Serum metabolites in advanced renal cell carcinoma patients before and during nivolumab or everolimus treatment

Serum was sampled from adults with advanced renal cell carcinoma, previously treated with antiangiogenic therapy, in a randomized phase 3 trial comparing nivolumab with everolimus. Nivolumab is an antibody that blocks the PD-1 immune checkpoint on T cells and was given intravenously every two weeks. Everolimus is an oral mTOR inhibitor taken daily. Samples were taken before treatment and after four weeks on either drug, and after eight weeks for nivolumab.

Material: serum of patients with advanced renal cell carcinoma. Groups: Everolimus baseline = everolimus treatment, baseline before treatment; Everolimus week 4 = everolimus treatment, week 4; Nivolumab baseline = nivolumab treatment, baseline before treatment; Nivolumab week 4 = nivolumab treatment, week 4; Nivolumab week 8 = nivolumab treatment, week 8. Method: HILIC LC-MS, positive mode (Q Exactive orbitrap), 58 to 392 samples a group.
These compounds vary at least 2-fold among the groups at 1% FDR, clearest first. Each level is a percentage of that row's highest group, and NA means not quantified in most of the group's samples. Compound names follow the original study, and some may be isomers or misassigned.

* DG 34:2  Everolimus baseline = 47, Everolimus week 4 = 100, Nivolumab baseline = 39, Nivolumab week 4 = 29, Nivolumab week 8 = 35
* DG 34:1 (tentative)  Everolimus baseline = 49, Everolimus week 4 = 100, Nivolumab baseline = 43, Nivolumab week 4 = 37, Nivolumab week 8 = 41
* 5-Hydroxytryptophan  Everolimus baseline = 88, Everolimus week 4 = 32, Nivolumab baseline = 94, Nivolumab week 4 = 100, Nivolumab week 8 = 95
* Serotonin  Everolimus baseline = 92, Everolimus week 4 = 34, Nivolumab baseline = 99, Nivolumab week 4 = 100, Nivolumab week 8 = 96
* N-Acetylornithine  Everolimus baseline = 90, Everolimus week 4 = 42, Nivolumab baseline = 85, Nivolumab week 4 = 95, Nivolumab week 8 = 100
* SM with a 18:2 acyl chain  Everolimus baseline = 59, Everolimus week 4 = 100, Nivolumab baseline = 53, Nivolumab week 4 = 53, Nivolumab week 8 = 49
* CAR 20:4  Everolimus baseline = 50, Everolimus week 4 = 25, Nivolumab baseline = 48, Nivolumab week 4 = 100, Nivolumab week 8 = 58
* N1,N12-Diacetylspermine  Everolimus baseline = 100, Everolimus week 4 = 42, Nivolumab baseline = 91, Nivolumab week 4 = 100, Nivolumab week 8 = 95

Diacylglycerols DG 34:2 and DG 34:1 and a sphingomyelin peak after four weeks of everolimus, which fits the raised blood lipids typical of mTOR inhibitors. Serotonin and 5-hydroxytryptophan fall to about a third in the same group, while nivolumab leaves them nearly unchanged. Serum serotonin largely comes from platelets during clotting, so platelet counts may contribute.